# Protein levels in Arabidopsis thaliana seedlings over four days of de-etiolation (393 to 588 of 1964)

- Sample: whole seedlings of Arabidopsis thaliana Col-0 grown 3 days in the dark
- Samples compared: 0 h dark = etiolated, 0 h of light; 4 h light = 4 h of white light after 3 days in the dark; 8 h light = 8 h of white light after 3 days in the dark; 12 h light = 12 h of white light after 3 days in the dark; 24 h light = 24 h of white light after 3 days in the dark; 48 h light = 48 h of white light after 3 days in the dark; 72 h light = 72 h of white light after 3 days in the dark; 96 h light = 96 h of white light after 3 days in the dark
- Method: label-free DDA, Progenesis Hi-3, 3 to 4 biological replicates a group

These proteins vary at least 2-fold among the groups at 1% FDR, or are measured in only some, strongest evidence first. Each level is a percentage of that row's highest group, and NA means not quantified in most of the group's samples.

Gene,Protein name,0 h dark,4 h light,8 h light,12 h light,24 h light,48 h light,72 h light,96 h light
NUDT15,"Nudix hydrolase 15, mitochondrial",3,18,1,25,36,42,36,100
At3g53040,Late embryogenesis abundant protein At3g53040,100,86,87,73,49,24,21,19
FTSZ2-1,"Cell division protein FtsZ homolog 2-1, chloroplastic",21,24,29,28,41,69,97,100
At1g07645,DSI-1VOC,100,91,100,83,57,34,25,22
OVA7,"Serine--tRNA ligase, chloroplastic/mitochondrial",23,29,31,34,57,80,90,100
At1g18060,Uncharacterized protein,7,5,5,10,36,73,94,100
GLP2A/GLP5A,Germin-like protein subfamily 1 member 18,97,80,90,100,47,53,7,8
HCF164,"Thioredoxin-like protein HCF164, chloroplastic",8,10,13,17,39,50,86,100
A3G2XYLT,Anthocyanidin 3-O-glucoside 2'''-O-xylosyltransferase,3,8,12,25,31,40,100,74
At5g27560,"DUF1995 domain protein, putative (DUF1995)",16,19,20,27,37,36,100,85
XTH8,Probable xyloglucan endotransglucosylase/hydrolase protein 8,100,93,75,66,51,39,26,24
VDE1,"Violaxanthin de-epoxidase, chloroplastic",17,10,11,20,34,83,93,100
PXG2,Peroxygenase 2,58,80,100,85,33,32,15,23
WCRKC1,"Thioredoxin-like 3-1, chloroplastic",4,5,4,7,10,22,100,35
DPE1,"4-alpha-glucanotransferase DPE1, chloroplastic/amyloplastic",13,21,28,20,29,82,82,100
At2g05310,Transmembrane protein,6,8,11,17,27,48,100,97
FTRA2,"Ferredoxin-thioredoxin reductase subunit A2, chloroplastic",20,22,34,32,62,100,84,79
FAB2/S-ACP-DES3/S-ACP-DES2,"Stearoyl-[acyl-carrier-protein] 9-desaturase 7, chloroplastic",26,24,25,29,48,74,90,100
CYP28,"Peptidyl-prolyl cis-trans isomerase CYP28, chloroplastic",17,20,21,19,40,66,100,98
At4g12770,Auxilin-related protein 2,95,72,100,63,38,24,15,16
CRR41,"Protein CHLORORESPIRATORY REDUCTION 41, chloroplastic",15,17,20,16,29,44,100,91
FAR1,Fatty acyl-CoA reductase 1,100,63,50,29,8,6,14,7
At1g29090,Uncharacterized protein,100,92,60,59,48,31,31,16
At1g72640,At1g72640,11,10,8,12,21,43,100,53
FDC2,"Ferredoxin C 2, chloroplastic",13,14,18,17,39,69,100,97
MES2,Methylesterase 2,15,18,22,22,36,64,100,97
At5g57000,Uncharacterized protein At5g57000,100,57,67,71,25,19,11,6
PPD1,"PsbP domain-containing protein 1, chloroplastic",15,13,32,30,57,78,94,100
CPN60B2,"Chaperonin 60 subunit beta 2, chloroplastic",26,31,39,44,71,92,96,100
CPN60B1,"Chaperonin 60 subunit beta 1, chloroplastic",26,31,39,44,71,92,96,100
At1g35340,ATP-dependent protease La (LON) domain protein,12,15,18,21,39,80,86,100
PMEI7,Pectinesterase inhibitor 7,100,78,64,52,32,16,13,10
PME36,Probable pectinesterase/pectinesterase inhibitor 36,70,86,88,100,27,6,9,6
APY3,Probable apyrase 3,95,77,100,76,59,5,4,5
RPS1,Small ribosomal subunit protein bS1c,22,26,32,30,65,84,96,100
CYP97C1,"Carotene epsilon-monooxygenase, chloroplastic",14,15,18,19,38,71,100,91
At5g38660,Uncharacterized protein At5g38660,26,12,18,15,34,48,100,99
CRR6,"Protein CHLORORESPIRATORY REDUCTION 6, chloroplastic",19,27,33,32,66,88,100,96
At1g56190,"Phosphoglycerate kinase 2, chloroplastic",24,25,25,28,42,65,92,100
CYP20-3,"Peptidyl-prolyl cis-trans isomerase CYP20-3, chloroplastic",33,31,41,39,63,94,100,97
CPN60A1,"Chaperonin 60 subunit alpha 1, chloroplastic",26,31,40,43,74,100,98,98
At3g17520,Late embryogenesis abundant protein (LEA) family protein,100,77,87,85,56,20,25,18
PSAT2,"Phosphoserine aminotransferase 2, chloroplastic",29,29,31,32,48,65,89,100
FER3,"Ferritin-3, chloroplastic",23,25,28,42,75,100,94,81
At3g16200,DNA-directed RNA polymerase subunit beta,85,100,64,58,29,13,8,6
FLU,"Protein FLUORESCENT IN BLUE LIGHT, chloroplastic",23,24,26,24,54,73,100,96
At3g02480,Stress-induced protein KIN2-like,100,74,55,63,39,16,18,10
At5g45160,Protein ROOT HAIR DEFECTIVE 3 homolog 2,18,19,16,17,14,44,68,100
UPP,"Uracil phosphoribosyltransferase, chloroplastic",27,31,38,29,60,93,100,98
AT1G15140.1,,23,25,33,32,62,81,100,89
UBA2A,UBP1-associated protein 2A,19,21,18,28,39,80,98,100
RPS17,Small ribosomal subunit protein uS17c,23,30,30,32,55,78,98,100
At5g57040,VOC domain-containing protein,13,19,25,24,33,56,100,99
PPD6,"PsbP domain-containing protein 6, chloroplastic",16,18,25,25,59,85,100,91
MSD2,"Superoxide dismutase [Mn] 2, mitochondrial",92,98,100,96,75,53,37,26
PTI12,PTI1-like tyrosine-protein kinase 2,9,11,12,10,26,66,100,58
LFNR2,"Ferredoxin--NADP reductase, leaf isozyme 2, chloroplastic",20,15,24,18,56,81,93,100
At1g66130,NAD(P)-binding Rossmann-fold superfamily protein,10,12,14,22,39,63,100,94
At3g59040,Pentatricopeptide repeat-containing protein At3g59040,5,14,21,31,69,100,53,43
MFT,Protein MOTHER of FT and TFL1,96,79,100,83,38,25,15,16
CAD7/CAD8,Cinnamyl alcohol dehydrogenase 7,10,6,8,6,13,38,77,100
ZDS1,"Zeta-carotene desaturase, chloroplastic/chromoplastic",19,28,33,28,59,78,95,100
ADNT1/COAC1/COAC2,Mitochondrial adenine nucleotide transporter ADNT1,12,42,28,38,47,74,96,100
DHS1,"Phospho-2-dehydro-3-deoxyheptonate aldolase 1, chloroplastic",23,28,32,32,45,69,100,97
ISPF,"2-C-methyl-D-erythritol 2,4-cyclodiphosphate synthase, chloroplastic",22,23,27,28,48,79,76,100
CDA1,Cytidine deaminase 1,100,93,95,86,71,59,21,17
AT3G59870.1,,25,33,31,35,62,78,100,94
FKBP20-2,"Peptidyl-prolyl cis-trans isomerase FKBP20-2, chloroplastic",19,20,23,27,52,71,96,100
NPF6.3,Protein NRT1/ PTR FAMILY 6.3,100,93,60,25,16,19,25,28
SRK2I,Serine/threonine-protein kinase SRK2I,6,10,28,40,100,88,80,39
PATL5,Patellin-5,100,82,63,57,38,24,22,16
PHYA,Phytochrome A,93,64,100,94,90,73,10,9
At2g25800,(thale cress) hypothetical protein,97,100,86,88,58,21,9,9
NIA2,Nitrate reductase [NADH] 2,18,23,33,37,72,84,99,100
PAP1,"Probable plastid-lipid-associated protein 1, chloroplastic",12,13,11,23,36,86,100,68
AT3G52230.1,,31,28,30,39,58,84,89,100
At4g11175,"Translation initiation factor IF-1, chloroplastic",20,21,25,32,59,75,93,100
AK2/AK3,"Aspartokinase 2, chloroplastic",8,25,21,34,42,50,83,100
ADG2,"Glucose-1-phosphate adenylyltransferase large subunit 1, chloroplastic",21,27,26,27,47,86,100,93
HCF173,"Protein HIGH CHLOROPHYLL FLUORESCENCE PHENOTYPE 173, chloroplastic",15,18,20,16,39,65,74,100
TOM2AH2,Tetraspanin-18,25,29,16,24,42,54,90,100
GSTL3,Glutathione S-transferase L3,31,33,41,38,60,100,93,100
FTSH8,"ATP-dependent zinc metalloprotease FTSH 8, chloroplastic",30,35,42,37,66,99,96,100
TIC22,"Protein TIC 22, chloroplastic",16,25,29,32,56,76,99,100
XTH18,Probable xyloglucan endotransglucosylase/hydrolase protein 18,100,85,74,58,49,45,15,17
ISPH,"4-hydroxy-3-methylbut-2-enyl diphosphate reductase, chloroplastic",25,30,32,34,57,76,95,100
dVPE,Vacuolar-processing enzyme delta-isozyme,100,79,88,81,77,67,20,13
ABCB2,ABC transporter B family member 2,15,19,11,15,17,29,75,100
CLPC2,"Chaperone protein ClpC2, chloroplastic",24,30,36,44,62,100,87,93
At1g03680,"Thioredoxin M1, chloroplastic",27,27,35,36,57,83,94,100
LHCA5,"Photosystem I chlorophyll a/b-binding protein 5, chloroplastic",21,20,15,29,46,79,90,100
APA3,Aspartic proteinase A3,100,77,88,85,61,55,33,21
ISE2,DExH-box ATP-dependent RNA helicase DExH15 chloroplastic,10,23,23,25,75,100,76,80
At5g04060,Probable methyltransferase PMT7,68,100,100,62,47,25,15,14
PKP3,"Plastidial pyruvate kinase 3, chloroplastic",20,25,22,31,37,59,89,100
SBP2,Selenium-binding protein 2,26,28,31,33,48,57,66,100
ATHX,"Thioredoxin X, chloroplastic",8,13,18,17,27,34,100,99
GDH1,"Glycine cleavage system H protein 1, mitochondrial",24,21,28,28,52,72,92,100
GC4/GC3,Golgin candidate 4,100,94,82,82,64,49,21,5
SS1,"Starch synthase 1, chloroplastic/amyloplastic",22,21,23,23,39,66,89,100
At1g16730,Uncharacterized protein At1g16730,51,84,100,91,50,30,21,19
At5g26320,MATH domain-containing protein,100,86,87,85,64,46,32,29
VPS39,Vacuolar sorting protein 39,68,100,95,87,59,42,10,24
At5g46420,Uncharacterized protein At5g46420,23,28,37,32,65,95,97,100
RAF1.1,"Rubisco accumulation factor 1.1, chloroplastic",17,21,24,29,67,98,100,84
CLPR3,"ATP-dependent Clp protease proteolytic subunit-related protein 3, chloroplastic",20,21,32,31,59,85,100,92
HISN1A,"ATP phosphoribosyltransferase 1, chloroplastic",22,26,31,31,48,71,76,100
RPS16-1,Small ribosomal subunit protein bS16cy,22,26,31,38,69,98,100,93
AT5G37360.1,,10,13,7,19,26,47,74,100
At1g33811,GDSL esterase/lipase At1g33811,17,13,10,10,62,100,92,92
MFP1,MAR-binding filament-like protein 1,25,25,31,30,59,81,87,100
CLPC1,"Chaperone protein ClpC1, chloroplastic",29,33,37,40,63,81,88,100
At5g01010,Uncharacterized protein At5g01010,25,27,30,25,34,55,89,100
At2g42560,Seed maturation protein,100,88,82,83,46,29,18,21
PAHX,Phytanoyl-CoA dioxygenase,100,83,85,80,79,61,3,18
CYP84A1,Cytochrome P450 84A1,16,10,13,16,38,60,100,92
UGT78D1,Flavonol-3-O-rhamnosyltransferase,15,21,33,35,55,76,100,98
PER32,Peroxidase 32,24,28,26,30,44,84,92,100
At5g42250,Alcohol dehydrogenase-like 7,7,9,8,10,8,13,19,100
PMD1,Peroxisomal and mitochondrial division factor 1,19,18,17,24,30,66,100,85
At2g27500,"Glucan endo-1,3-beta-glucosidase 14",99,100,91,86,63,49,24,20
PPL1,"PsbP-like protein 1, chloroplastic",14,23,30,33,75,100,61,100
GSA2,"Glutamate-1-semialdehyde 2,1-aminomutase 2, chloroplastic",27,31,40,41,79,99,97,100
At5g65840,Thioredoxin superfamily protein,17,28,29,35,59,82,100,100
CCD1,"Carotenoid 9,10(9',10')-cleavage dioxygenase 1",29,36,39,40,66,90,88,100
CYP71B6,Cytochrome P450 71B6,5,34,14,46,33,48,88,100
GPX1,"Phospholipid hydroperoxide glutathione peroxidase 1, chloroplastic",34,31,36,33,52,76,88,100
FC2,"Ferrochelatase-2, chloroplastic",16,21,17,20,44,65,99,100
GSTU22,Glutathione S-transferase U22,94,85,96,100,65,58,32,20
At5g01300,PEBP (Phosphatidylethanolamine-binding protein) family protein,100,87,95,87,69,47,35,29
SECE1,Preprotein translocase subunit SECE1,17,15,20,25,40,49,100,99
PORC,"Protochlorophyllide reductase C, chloroplastic",18,17,21,24,43,67,96,100
GSA1,"Glutamate-1-semialdehyde 2,1-aminomutase 1, chloroplastic",27,31,39,41,74,96,96,100
XTH19,Xyloglucan endotransglucosylase/hydrolase protein 19,100,85,74,58,49,45,15,17
CHC1,Clathrin heavy chain 1,37,40,43,48,62,84,100,100
PETs,"Polyprotein of EF-Ts, chloroplastic",21,25,33,34,65,92,94,100
OBAP2A,Oil body-associated protein 2A,100,91,99,96,75,47,37,27
At4g01330,non-specific serine/threonine protein kinase,72,100,85,85,69,74,5,7
DJA6,"Chaperone protein dnaJ A6, chloroplastic",19,20,24,39,58,84,98,100
ARR9,Two-component response regulator ARR9,8,6,21,14,12,4,27,100
NMT2,Phosphoethanolamine N-methyltransferase 2,28,32,30,35,44,56,77,100
CP31B,"RNA-binding protein CP31B, chloroplastic",31,32,41,41,64,87,100,100
At3g09580,(thale cress) hypothetical protein,21,5,16,7,39,65,100,99
At1g04350,1-aminocyclopropane-1-carboxylate oxidase homolog 6,9,13,10,15,34,84,100,58
IMDH1,"3-isopropylmalate dehydrogenase 1, chloroplastic",23,21,25,21,28,32,39,100
At4g21020,Late embryogenesis abundant protein (LEA) family protein,100,76,90,85,56,39,32,23
At2g36835,(thale cress) hypothetical protein,31,30,37,45,69,92,100,95
CRY2,Cryptochrome-2,100,5,10,8,8,10,7,10
PLSP1,Chloroplast processing peptidase,14,19,24,31,61,60,100,95
At1g74640,Alpha/beta-Hydrolases superfamily protein,17,24,19,29,34,67,95,100
PIP1-5/PIP2-5,Probable aquaporin PIP1-5,100,97,79,95,78,30,19,23
BCAT4,Methionine aminotransferase BCAT4,20,10,6,16,9,6,7,100
XI-A,Myosin-7,84,63,91,59,70,100,4,5
APA1,Aspartic proteinase A1,79,78,100,85,64,49,33,30
AUXI1,Auxilin-related protein 1,99,72,100,69,44,29,19,20
ABCI8/ABCI9,"Iron-sulfur cluster assembly SufBD family protein ABCI8, chloroplastic",22,26,31,37,48,73,86,100
AAE13,Malonate--CoA ligase,27,30,28,27,45,100,81,86
BXL2,Probable beta-D-xylosidase 2,98,87,100,76,41,35,23,30
At3g43540,Initiation factor 4F subunit (DUF1350),14,12,14,10,18,39,100,78
FBA5,"Fructose-bisphosphate aldolase 5, cytosolic",19,22,20,21,34,73,92,100
DRT100,DNA damage-repair/toleration protein DRT100,100,72,54,42,39,32,27,28
At4g38930,Ubiquitin fusion degradation UFD1 family protein,80,80,100,95,75,32,9,8
CCaP2,Cytosolic calcium-binding protein 2,100,88,86,78,53,35,21,17
RPS9,Small ribosomal subunit protein uS9c,13,27,31,34,58,71,64,100
At2g46780,RRM domain-containing protein,100,85,79,83,63,2,38,17
SKL1,"Probable inactive shikimate kinase like 1, chloroplastic",26,21,29,36,53,100,96,93
At5g02940,Putative ion channel POLLUX-like 1,6,7,12,13,19,31,100,54
ASN3,Asparagine synthetase [glutamine-hydrolyzing] 3,17,19,14,16,36,54,67,100
RRC1,Protein RRC1,37,41,100,81,50,50,4,8
EMB2768,"Tyrosine--tRNA ligase, chloroplastic/mitochondrial",20,26,32,26,38,43,96,100
ndhF,"NAD(P)H-quinone oxidoreductase subunit 5, chloroplastic",8,4,4,12,13,42,100,96
FTRC,"Ferredoxin-thioredoxin reductase catalytic chain, chloroplastic",24,22,33,30,51,72,86,100
RH3,"DEAD-box ATP-dependent RNA helicase 3, chloroplastic",25,37,45,45,73,100,80,89
APS1,"Glucose-1-phosphate adenylyltransferase small subunit, chloroplastic",20,19,23,22,40,63,92,100
At4g29670,"Thioredoxin-like 2-2, chloroplastic",15,17,21,24,46,32,100,93
RPL31,Large ribosomal subunit protein bL31c,32,29,40,47,65,79,96,100
AIG2LB,AIG2-like protein B,93,87,100,85,80,70,26,26
TIG,"Trigger factor-like protein TIG, Chloroplastic",27,31,37,38,74,100,93,93
At4g27530,(thale cress) hypothetical protein,100,84,85,76,43,31,20,16
At3g01930,Major facilitator superfamily protein,100,94,77,75,42,31,28,20
PAP6,"Plastid-lipid-associated protein 6, chloroplastic",27,30,36,40,46,61,88,100
ndhN,"NAD(P)H-quinone oxidoreductase subunit N, chloroplastic",30,20,32,25,23,58,96,100
At5g35170,"Adenylate kinase 5, chloroplastic",18,16,16,13,17,27,47,100
At4g31530,NAD(P)-binding domain-containing protein,29,19,23,25,58,96,86,100
IPUT1,Inositol phosphorylceramide glucuronosyltransferase 1,89,100,75,67,53,24,18,19
MAMYB,Transcription factor MAMYB,24,21,21,21,26,49,78,100
AT5G58210.1,,99,97,100,95,43,50,14,20
GDH3,"Glycine cleavage system H protein 3, mitochondrial",30,30,35,34,60,85,100,100
SOQ1,"Protein SUPPRESSOR OF QUENCHING 1, chloroplastic",45,17,31,22,38,90,89,100
ECH2,"Enoyl-CoA hydratase 2, peroxisomal",100,95,88,87,69,49,38,25
PHS2,"Alpha-glucan phosphorylase 2, cytosolic",28,32,25,34,36,61,75,100
FER4,"Ferritin-4, chloroplastic",20,27,35,36,74,100,72,59
At1g47980,Desiccation-like protein,100,94,89,81,43,21,19,13
CLPP2,"ATP-dependent Clp protease proteolytic subunit 2, mitochondrial",93,90,100,91,46,21,10,15
At4g33760,"Aspartate--tRNA ligase, chloroplastic/mitochondrial",21,27,29,29,51,88,100,83
At5g40420,Oleosin 21.2 kDa,85,74,100,95,35,18,16,22